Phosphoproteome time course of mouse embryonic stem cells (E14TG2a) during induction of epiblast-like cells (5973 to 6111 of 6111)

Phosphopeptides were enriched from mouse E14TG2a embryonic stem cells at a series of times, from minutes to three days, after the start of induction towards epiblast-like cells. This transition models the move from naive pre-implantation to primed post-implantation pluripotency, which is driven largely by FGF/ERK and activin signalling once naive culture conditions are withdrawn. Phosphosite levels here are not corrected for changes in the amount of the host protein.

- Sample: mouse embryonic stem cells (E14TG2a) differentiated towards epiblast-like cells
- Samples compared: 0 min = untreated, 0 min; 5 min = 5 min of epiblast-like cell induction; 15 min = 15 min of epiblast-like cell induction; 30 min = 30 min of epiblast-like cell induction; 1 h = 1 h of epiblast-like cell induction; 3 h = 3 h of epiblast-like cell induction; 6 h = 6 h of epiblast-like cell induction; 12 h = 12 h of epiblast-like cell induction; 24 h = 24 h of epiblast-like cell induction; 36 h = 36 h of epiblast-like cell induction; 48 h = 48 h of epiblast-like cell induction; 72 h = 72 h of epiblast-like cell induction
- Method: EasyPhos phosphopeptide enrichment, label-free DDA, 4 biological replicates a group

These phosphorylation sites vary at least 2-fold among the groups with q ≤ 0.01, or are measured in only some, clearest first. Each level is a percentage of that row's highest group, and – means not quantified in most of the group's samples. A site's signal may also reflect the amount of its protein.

| Gene | Residue | Accession | Protein name | 0 min | 5 min | 15 min | 30 min | 1 h | 3 h | 6 h | 12 h | 24 h | 36 h | 48 h | 72 h |
| --- | --- | --- | --- | --- | --- | --- | --- | --- | --- | --- | --- | --- | --- | --- | --- |
| Zmym3 | S186 | Q9JLM4 | Zinc finger MYM-type protein 3 | 68 | 30 | 40 | 52 | 49 | 100 | 33 | 30 | 39 | 36 | 24 | – |
| Ezh2 | S412 | Q61188 | Histone-lysine N-methyltransferase EZH2 | – | 29 | 45 | 36 | 50 | 100 | 76 | 61 | 24 | 31 | 52 | 22 |
| Fbl | S130 | P35550 | rRNA 2'-O-methyltransferase fibrillarin | – | 59 | 63 | 70 | 63 | 49 | – | 50 | 69 | 91 | 100 | 94 |
| Hic2 | S273 | Q9JLZ6 | Hypermethylated in cancer 2 protein | 46 | 37 | 39 | – | 100 | – | 77 | 52 | – | – | – | – |
| Spn | S371 | P15702 | Leukosialin | – | – | – | – | – | – | – | – | 62 | 100 | 87 | – |
| Sub1 | S11 | P11031 | Activated RNA polymerase II transcriptional coactivator p15 | – | – | – | – | – | – | – | – | – | – | 46 | 100 |
| Gemin5 | S757 | Q8BX17 | Gem-associated protein 5 | – | – | – | – | – | – | – | – | – | 42 | 65 | 100 |
| Htatsf1 | S410 | Q8BGC0 | 17S U2 SnRNP complex component HTATSF1 | 33 | 100 | 72 | – | – | – | – | – | – | – | – | – |
| Mrtfa | S606 | Q8K4J6 | Myocardin-related transcription factor A | 42 | – | – | 92 | 77 | 48 | 55 | 67 | – | 90 | 100 | – |
| Nectin1 | S506 and/or S509 | Q9JKF6 | Nectin-1 | 100 | 86 | 68 | 55 | 43 | – | 36 | 78 | 62 | 59 | – | – |
| Cic | T753 | Q924A2 | Protein capicua homolog | – | 96 | 100 | 73 | 62 | – | – | – | – | – | – | – |
| Dnajc6 | T721 | Q80TZ3 | Auxilin | 30 | 71 | 58 | 100 | 43 | 65 | – | – | – | – | – | – |
| Eif5b | S191 | Q05D44 | Eukaryotic translation initiation factor 5B | – | – | – | – | – | – | – | – | – | – | 100 | 64 |
| Ralgapb | S710 | Q8BQZ4 | Ral GTPase-activating protein subunit beta | 100 | 66 | 40 | – | – | – | – | – | – | – | – | – |
| Cdkn1a | S2 | P39689 | Cyclin-dependent kinase inhibitor 1 | 68 | – | 87 | 56 | 98 | 100 | 43 | – | – | – | – | – |
| Plekha5 | S484 | E9Q6H8 | Pleckstrin homology domain containing, family A member 5 | – | – | – | – | – | 28 | 65 | 100 | 49 | 58 | 43 | – |
| Crebbp | S2363 | P45481 | Histone lysine acetyltransferase CREBBP | 53 | 33 | 49 | 51 | 42 | 63 | 100 | 71 | 53 | – | – | – |
| Zzef1 | S2407 | Q5SSH7 | Zinc finger ZZ-type and EF-hand domain-containing protein 1 | 47 | 53 | 65 | 97 | 100 | – | – | 41 | 52 | – | 45 | – |
| U2af1 | S59 | Q9D883 | Splicing factor U2AF 35 kDa subunit | 30 | 50 | – | 50 | 48 | 43 | 27 | 34 | 32 | – | 100 | 58 |
| Dock6 | S881 | E9QPN7 | Dedicator of cytokinesis protein 6 | 51 | 73 | 37 | 100 | – | – | – | 51 | 57 | 30 | 25 | – |
| Ccdc86 | S183 | Q9JJ89 | Coiled-coil domain-containing protein 86 | – | 52 | 57 | 91 | – | 90 | 84 | 76 | 80 | 100 | – | – |
| Nusap1 | T263 | Q9ERH4 | Nucleolar and spindle-associated protein 1 | – | 56 | 46 | – | 36 | 49 | 100 | 31 | 60 | 36 | 30 | 45 |
| Kif21a | S855 | Q9QXL2 | Kinesin-like protein KIF21A | – | – | – | – | – | – | – | – | – | 45 | 100 | 91 |
| Mtcl1 | S1673 | Q3UHU5 | Microtubule cross-linking factor 1 | 52 | – | – | – | 38 | – | – | 100 | 60 | 36 | – | – |
| Zc3hav1 | S564 | D3Z5I1 | Zinc finger CCCH-type antiviral protein 1 | 39 | 100 | 59 | 52 | 55 | 32 | 45 | 29 | 36 | – | – | – |
| Nup35 | S276 | Q8R4R6 | Nucleoporin NUP35 | – | – | – | – | – | – | – | 37 | 83 | 100 | 62 | 60 |
| Pan2 | S1188 | Q8BGF7 | PAN2-PAN3 deadenylation complex catalytic subunit Pan2 | – | 73 | – | 87 | 100 | 98 | 78 | 58 | 73 | 64 | 70 | 79 |
| Ncoa3 | S648 | O09000 | Nuclear receptor coactivator 3 | 37 | 59 | 55 | 100 | 65 | – | – | 31 | 57 | 35 | – | – |
| Lrba | S1770 | Q9ESE1 | Lipopolysaccharide-responsive and beige-like anchor protein | 100 | – | 72 | 70 | 86 | 93 | – | 63 | 65 | – | – | 44 |
| Rb1cc1 | S229 | Q9ESK9 | RB1-inducible coiled-coil protein 1 | 78 | 65 | 81 | 48 | – | 74 | 100 | 78 | 77 | 38 | 56 | – |
| Dcp1a | S390 | Q91YD3 | mRNA-decapping enzyme 1A | 100 | 79 | – | 33 | – | – | – | – | – | 31 | – | – |
| Anln | T467 | Q8K298 | Anillin | 79 | 64 | 47 | – | 44 | 46 | 82 | 71 | 78 | 100 | 59 | 45 |
| Dock6 | S178 | E9QPN7 | Dedicator of cytokinesis protein 6 | 30 | 42 | 43 | – | 100 | – | – | – | – | 48 | 60 | – |
| Chchd6 | S164 | Q91VN4 | MICOS complex subunit Mic25 | 71 | 35 | 57 | 38 | – | 56 | 58 | 55 | – | – | 94 | 100 |
| Bora | S254 | Q8BS90 | Protein aurora borealis | 70 | 55 | 30 | 67 | 37 | 28 | 27 | 73 | 100 | 74 | 46 | – |
| Tbc1d10a | S18 | P58802 | TBC1 domain family member 10A | – | 64 | 52 | 58 | 62 | 54 | 80 | 85 | 100 | 55 | 55 | – |
| Ksr1 | S518 | Q61097 | Kinase suppressor of Ras 1 | 38 | 40 | 50 | 44 | 62 | 100 | 40 | 43 | – | – | – | – |
| Slbp | S20 and/or S23 | P97440 | Histone RNA hairpin-binding protein | 56 | 30 | – | 61 | 70 | 100 | 62 | 78 | 57 | 53 | 61 | 63 |
| Mtus1 | S380 | Q5HZI1 | Microtubule-associated tumor suppressor 1 homolog | 100 | 67 | 61 | 52 | 49 | 63 | 36 | 50 | 60 | – | 37 | 48 |
| Cdc42ep4 | S294 | Q9JM96 | Cdc42 effector protein 4 | – | 62 | 67 | 36 | – | 96 | – | 100 | 49 | – | – | – |
| Purg | S159 and/or S163 and/or S166 | Q8R4E6 | Purine-rich element-binding protein gamma | – | 46 | 42 | 57 | – | 60 | 71 | 100 | 53 | – | – | – |
| Kif20a | S865 | P97329 | Kinesin-like protein KIF20A | 42 | – | 61 | 29 | 67 | 52 | 75 | – | 79 | 100 | 62 | 84 |
| Skt | S409 | A2AQ25 | Sickle tail protein | 33 | – | – | – | – | 43 | 51 | 70 | 100 | 83 | 76 | 40 |
| Eif5b | S184 | Q05D44 | Eukaryotic translation initiation factor 5B | 42 | 52 | – | 32 | 41 | 44 | 53 | 66 | 58 | 100 | 67 | – |
| Akt1s1 | S203 | Q9D1F4 | Proline-rich AKT1 substrate 1 | 67 | 47 | – | – | – | 46 | 87 | – | 29 | 56 | 100 | 86 |
| Map1b | S1371 | P14873 | Microtubule-associated protein 1B | 46 | – | – | – | – | – | 53 | 43 | 50 | 46 | 79 | 100 |
| Rnf138 | S137 | Q9CQE0 | E3 ubiquitin-protein ligase RNF138 | – | 81 | 92 | 91 | 68 | 59 | 79 | 100 | 77 | 87 | 69 | 35 |
| Hdgfl2 | S417 | Q3UMU9 | Hepatoma-derived growth factor-related protein 2 | – | 58 | 55 | 64 | 63 | 62 | 65 | 74 | 74 | 100 | 95 | – |
| Ostm1 | T328 | Q8BGT0 | Osteopetrosis-associated transmembrane protein 1 | 100 | 57 | 40 | 44 | 81 | 70 | 56 | 69 | 40 | – | 31 | 44 |
| Cul4b | S82 | A2A432 | Cullin-4B | 61 | – | 58 | 48 | – | 57 | 85 | 70 | 85 | 100 | 74 | 55 |
| Senp6 | S344 | Q6P7W0 | Sentrin-specific protease 6 | – | 38 | – | 41 | 100 | 68 | 50 | 46 | – | 60 | 30 | – |
| Tbx3 | S432 | P70324 | T-box transcription factor TBX3 | 54 | 36 | 47 | 50 | 34 | 100 | 63 | 39 | – | – | – | – |
| Srrm1 | S789 | Q52KI8 | Serine/arginine repetitive matrix protein 1 | 74 | 32 | 37 | – | 39 | 34 | 44 | – | – | – | 100 | 43 |
| Eef2k | S395 | O08796 | Eukaryotic elongation factor 2 kinase | – | – | – | – | – | 51 | 75 | 78 | – | – | 50 | 100 |
| Znf219 | S696 | Q6IQX8 | Zinc finger protein 219 | 100 | 37 | 97 | 65 | 82 | – | 34 | – | 54 | 62 | 67 | – |
| Atn1 | S724 | O35126 | Atrophin-1 | 100 | – | 72 | 33 | 80 | 79 | 89 | – | 47 | – | – | 32 |
| Nasp | S163 | Q99MD9 | Nuclear autoantigenic sperm protein | – | 57 | 61 | 57 | – | 55 | 48 | 64 | 50 | 87 | 100 | 92 |
| Racgap1 | T208 | Q9WVM1 | Rac GTPase-activating protein 1 | – | – | – | – | – | – | – | 60 | 92 | 100 | 30 | 54 |
| Hnrnpa3 | S14 | Q8BG05 | Heterogeneous nuclear ribonucleoprotein A3 | – | 83 | 98 | 30 | 35 | 100 | 79 | 47 | 31 | 62 | 83 | 58 |
| Lmtk2 | S1358 | Q3TYD6 | Serine/threonine-protein kinase LMTK2 | – | – | 51 | – | – | 39 | 100 | – | – | – | 50 | – |
| Rap1gap2 | S553 | Q5SVL6 | Rap1 GTPase-activating protein 2 | – | 100 | 92 | 55 | 39 | – | – | – | – | – | – | – |
| Ccdc85c | S186 | E9Q6B2 | Coiled-coil domain-containing protein 85C | 68 | 72 | – | 66 | – | 61 | 40 | 84 | 49 | – | 98 | 100 |
| Fam8a1 | S27 | Q3URQ4 | Family with sequence similarity 8, member A1 | – | – | 48 | 100 | 93 | 75 | – | – | – | – | – | – |
| Slain2 | S87 | Q8CI08 | SLAIN motif-containing protein 2 | 42 | 100 | 50 | 60 | 56 | 81 | 45 | 35 | – | 45 | – | – |
| Skt | S1762 | A2AQ25 | Sickle tail protein | – | 62 | 61 | – | – | – | 36 | 36 | 46 | 64 | 100 | 53 |
| Bod1l | S2888 | E9Q6J5 | Biorientation of chromosomes in cell division protein 1-like 1 | – | 89 | 37 | 99 | 100 | 63 | – | 39 | 46 | 79 | – | 38 |
| Znf219 | S688 | Q6IQX8 | Zinc finger protein 219 | 62 | – | 73 | 88 | 100 | 59 | – | 52 | 64 | 66 | 69 | – |
| Slx4 | S54 | Q6P1D7 | Structure-specific endonuclease subunit SLX4 | – | 100 | 58 | 84 | 46 | 79 | 63 | 47 | 33 | 99 | 45 | 48 |
| Zscan18 | S14 | E9PUD6 | Zinc finger and SCAN domain containing 18 | 100 | 74 | 80 | 89 | – | – | 51 | 70 | 69 | 67 | 57 | – |
| Gm15091 | S19 | B1AZM2 | Predicted gene 15091 | 60 | 76 | 100 | 60 | 81 | – | 76 | 36 | 84 | 74 | – | – |
| Srpra | S295 | Q9DBG7 | Signal recognition particle receptor subunit alpha | 35 | 47 | 69 | – | 44 | 72 | 100 | 75 | – | – | – | – |
| Crtc1 | S151 | Q68ED7 | CREB-regulated transcription coactivator 1 | 79 | 85 | 74 | – | 100 | 41 | 83 | 91 | 92 | 98 | 78 | 80 |
| Mideas | S915 | E9Q2I4 | Mitotic deacetylase associated SANT domain protein | – | 49 | 56 | 53 | – | 68 | 69 | 100 | 82 | – | – | – |
| Fcho2 | S528 | Q3UQN2 | F-BAR domain only protein 2 | – | – | – | – | – | 57 | 49 | 100 | 46 | – | – | – |
| Tet2 | S464 | Q4JK59 | Methylcytosine dioxygenase TET2 | 90 | 100 | 79 | 94 | 82 | 84 | 90 | 99 | 44 | – | – | – |
| Ppfia1 | S1211 | B2RXW8 | Ppfia1 protein | 81 | 100 | 80 | – | – | 41 | 56 | 81 | 68 | 84 | 73 | 62 |
| Dnmt3b | S176 | O88509 | DNA (cytosine-5)-methyltransferase 3B | – | – | – | – | – | – | – | – | – | 100 | 66 | 60 |
| Hdgfl2 | S392 | Q3UMU9 | Hepatoma-derived growth factor-related protein 2 | – | – | – | – | – | – | – | – | – | – | 100 | 44 |
| Nefm | S506 | P08553 | Neurofilament medium polypeptide | – | – | 37 | 53 | 75 | 53 | 45 | 100 | 84 | 84 | 64 | 47 |
| Tet2 | S466 | Q4JK59 | Methylcytosine dioxygenase TET2 | 82 | 92 | 79 | 95 | 83 | 85 | 83 | 100 | 44 | – | – | – |
| Scaf11 | T574 | E9PZM7 | SR-related CTD-associated factor 11 | – | – | – | – | – | – | 73 | 98 | 100 | 38 | 86 | – |
| Spdl1 | S516 | Q923A2 | Protein Spindly | 68 | – | – | 64 | 61 | – | 70 | – | 100 | 98 | 62 | 54 |
| Sphk2 | S379 | Q9JIA7 | Sphingosine kinase 2 | 55 | 65 | 55 | 70 | – | 73 | 70 | 64 | 100 | 99 | 75 | 63 |
| Helq | T40 | Q2VPA6 | Helicase POLQ-like | – | – | – | – | – | 64 | 72 | 55 | 55 | 66 | 81 | 100 |
| Map3k7 | S428 | Q62073 | Mitogen-activated protein kinase kinase kinase 7 | – | – | – | – | 58 | – | 100 | – | – | 51 | – | – |
| Pkp4 | S460 | Q68FH0 | Plakophilin-4 | 79 | 100 | 73 | 86 | 91 | 98 | 78 | 70 | 74 | 45 | – | – |
| Chd4 | T1542 | Q6PDQ2 | Chromodomain-helicase-DNA-binding protein 4 | – | – | – | – | – | 50 | – | – | – | – | – | 100 |
| Nol8 | T367 | Q3UHX0 | Nucleolar protein 8 | 100 | – | – | – | 65 | 67 | 54 | 67 | 62 | 54 | 80 | 43 |
| Mark4 | S438 | Q8CIP4 | MAP/microtubule affinity-regulating kinase 4 | 100 | 82 | 42 | 58 | – | 87 | 98 | 89 | 85 | 43 | – | 41 |
| Ccnt2 | S536 | E9QAF8 |  | – | 90 | 100 | 86 | 78 | 84 | 70 | 96 | 71 | 52 | 76 | – |
| Ttc7b | S625 | E9Q6P5 | Tetratricopeptide repeat protein 7B | 52 | – | 66 | – | 59 | 53 | 65 | 78 | 73 | 70 | 62 | 100 |
| Zmym3 | S172 | Q9JLM4 | Zinc finger MYM-type protein 3 | 70 | – | 63 | – | 100 | 80 | 50 | 49 | 66 | – | 43 | – |
| Gigyf2 | S23 | Q6Y7W8 | GRB10-interacting GYF protein 2 | – | 91 | 100 | 78 | 60 | – | – | – | – | – | – | – |
| Peak1 | S825 | Q69Z38 | Inactive tyrosine-protein kinase PEAK1 | 92 | 74 | 82 | 100 | 80 | – | – | – | – | – | – | – |
| Jade1 | S393 | Q6ZPI0 | Protein Jade-1 | 71 | 71 | 100 | 43 | 87 | 55 | 83 | 60 | 63 | 59 | – | – |
| Gpatch8 | S1037 | A2A6A1 | G patch domain-containing protein 8 | 63 | 72 | 61 | 75 | 100 | 81 | 74 | 57 | 53 | – | – | – |
| Lire1 | S141 | P11260 | LINE-1 retrotransposable element ORF1 protein | 50 | 56 | 55 | 76 | 69 | 67 | 77 | 100 | 45 | 75 | 45 | – |
| Dlgap5 | S679 | Q8K4R9 | Disks large-associated protein 5 | – | 58 | 72 | 75 | 51 | – | 77 | 100 | 98 | 90 | 82 | – |
| Sh3bp1 | S677 | P55194 | SH3 domain-binding protein 1 | – | 92 | 100 | 52 | 65 | – | – | – | – | – | – | – |
| Pcyt1a | S315 | P49586 | Choline-phosphate cytidylyltransferase A | 47 | 79 | 100 | 64 | 83 | 89 | 89 | 85 | 61 | 52 | – | – |
| Pak1 | S223 | O88643 | Non-specific serine/threonine protein kinase | 47 | 71 | 67 | 61 | 90 | – | – | – | 47 | 85 | 100 | – |
| Znrf2 | S110 | Q71FD5 | E3 ubiquitin-protein ligase ZNRF2 | – | 100 | – | 57 | 96 | 66 | – | 83 | 87 | 96 | – | – |
| Mtcl1 | T1669 | Q3UHU5 | Microtubule cross-linking factor 1 | – | – | – | – | – | – | – | 78 | 100 | 68 | – | – |
| Tcof1 | S1126 | O08784 | Treacle protein | – | 56 | 54 | 57 | 71 | 80 | 97 | 100 | 72 | 66 | 89 | 95 |
| Fam91a1 | S355 | Q3UVG3 | Protein FAM91A1 | 100 | 90 | 61 | 66 | 57 | 58 | – | 71 | 85 | 56 | 53 | 69 |
| Zmynd8 | S688 | A2A484 | Zinc finger, MYND-type containing 8 | – | – | – | – | – | – | – | – | – | – | 76 | 100 |
| Wipi2 | S394 | Q80W47 | WD repeat domain phosphoinositide-interacting protein 2 | – | 65 | – | 69 | – | – | – | – | 100 | – | – | – |
| Dnttip2 | S352 | Q8R2M2 | Deoxynucleotidyltransferase terminal-interacting protein 2 | – | 52 | 71 | 79 | 100 | – | 67 | – | 70 | 78 | 78 | 80 |
| Kdm2b | T466 | Q6P1G2 | Lysine-specific demethylase 2B | – | – | – | – | – | – | – | – | 49 | 66 | 92 | 100 |
| Pcm1 | S1259 | Q9R0L6 | Pericentriolar material 1 protein | 64 | 70 | – | 55 | 55 | – | 65 | 83 | 64 | 100 | 69 | 88 |
| Hexim2 | S52 | Q3TVI4 | Protein HEXIM2 | – | – | – | – | – | 100 | 92 | 96 | 94 | 59 | 58 | 64 |
| Etv6 | S240 | P97360 | Transcription factor ETV6 | – | 87 | 62 | 83 | 65 | 51 | 59 | 100 | 97 | 71 | 87 | – |
| Atf7ip | S112 | Q7TT18 | Activating transcription factor 7-interacting protein 1 | 100 | 98 | – | 85 | 89 | 87 | 55 | 81 | – | – | 86 | 72 |
| Wdr48 | S611 | Q8BH57 | WD repeat-containing protein 48 | 100 | 67 | – | 77 | 61 | – | – | – | – | – | 88 | – |
| Hmga1 | S99 | P17095 | High mobility group protein HMG-I/HMG-Y | – | – | – | – | – | – | – | – | – | – | 100 | 58 |
| Taf1c | S576 | Q6PDZ2 | TATA box-binding protein-associated factor RNA polymerase I subunit C | 83 | – | 64 | 67 | 60 | – | – | – | 73 | – | 100 | – |
| Bod1l | S2778 | E9Q6J5 | Biorientation of chromosomes in cell division protein 1-like 1 | – | 69 | – | – | 58 | 100 | 72 | 71 | – | 86 | – | 71 |
| Brca1 | S705 | P48754 | Breast cancer type 1 susceptibility protein homolog | – | – | 85 | – | 74 | 93 | 68 | 100 | 85 | 70 | 64 | – |
| Zc3h13 | S1499 | E9Q784 | Zinc finger CCCH domain-containing protein 13 | 64 | 89 | 100 | 92 | 75 | 94 | 93 | 71 | 78 | 57 | – | 64 |
| Ccne2 | S21 | Q9Z238 | G1/S-specific cyclin-E2 | – | 100 | 57 | 98 | 98 | 98 | – | – | 87 | 98 | 64 | – |
| Cdca2 | T52 | Q14B71 | Cell division cycle-associated protein 2 | – | 78 | – | – | – | 71 | 100 | 92 | 74 | 96 | – | 84 |
| Kif15 | S1141 | Q6P9L6 | Kinesin-like protein KIF15 | – | 86 | 100 | 88 | 78 | – | – | – | – | – | – | – |
| Kdm2b | S470 | Q6P1G2 | Lysine-specific demethylase 2B | – | – | – | – | – | – | – | – | 58 | 68 | 100 | 92 |
| Pikfyve | S475 | Q9Z1T6 | 1-phosphatidylinositol 3-phosphate 5-kinase | 65 | – | 81 | 71 | – | 69 | – | – | 60 | – | 79 | 100 |
| Ttc7b | S629 | E9Q6P5 | Tetratricopeptide repeat protein 7B | 68 | – | 76 | 66 | 68 | 73 | 75 | 83 | 86 | 82 | 72 | 100 |
| Map4 | S598 | P27546 | Microtubule-associated protein 4 | 100 | 94 | – | 78 | 71 | 62 | 76 | – | 76 | 74 | – | – |
| Zeb1 | S31 and/or S33 | Q64318 | Zinc finger E-box-binding homeobox 1 | 100 | – | 94 | – | 65 | 86 | 67 | 75 | – | – | – | – |
| Mta3 | S514 | Q924K8 | Metastasis-associated protein MTA3 | – | – | – | 83 | – | 66 | 86 | – | 100 | – | – | – |
| Pkp4 | S457 | Q68FH0 | Plakophilin-4 | 79 | 100 | 73 | 86 | 91 | 98 | 78 | 70 | 74 | – | – | – |
| Taf1c | S575 | Q6PDZ2 | TATA box-binding protein-associated factor RNA polymerase I subunit C | 94 | 71 | 75 | – | – | 90 | – | 82 | – | 70 | 86 | 100 |
| Huwe1 | S483 | Q7TMY8 | E3 ubiquitin-protein ligase HUWE1 | – | 71 | 87 | 100 | – | – | – | – | – | – | – | – |
| Ticrr | S1778 | Q8BQ33 | Treslin | – | 100 | 81 | 87 | 83 | – | – | – | – | – | – | – |
| Wwc2 | S276 and/or S278 | Q6NXJ0 | Protein WWC2 | – | 90 | – | 100 | – | – | – | – | – | 98 | – | – |
| Fam76b | S227 | Q80XP8 | Protein FAM76B | – | 100 | 97 | 97 | – | – | – | – | – | – | – | – |
| Znf608 | S492 | Q56A10 | Zinc finger protein 608 | – | – | – | – | – | – | – | – | – | – | – | 100 |
| Rgl3 | S506 | Q3UYI5 | Ral guanine nucleotide dissociation stimulator-like 3 | – | – | – | – | – | – | – | – | – | – | – | 100 |
| Irs1 | S265 | P35569 | Insulin receptor substrate 1 | – | – | – | – | – | – | – | – | – | – | – | 100 |
| Sub1 | S10 | P11031 | Activated RNA polymerase II transcriptional coactivator p15 | – | – | – | – | – | – | – | – | – | – | – | 100 |
| Smc1a | S358 | Q9CU62 | Structural maintenance of chromosomes protein 1A | – | – | – | – | – | – | – | – | – | – | 100 | – |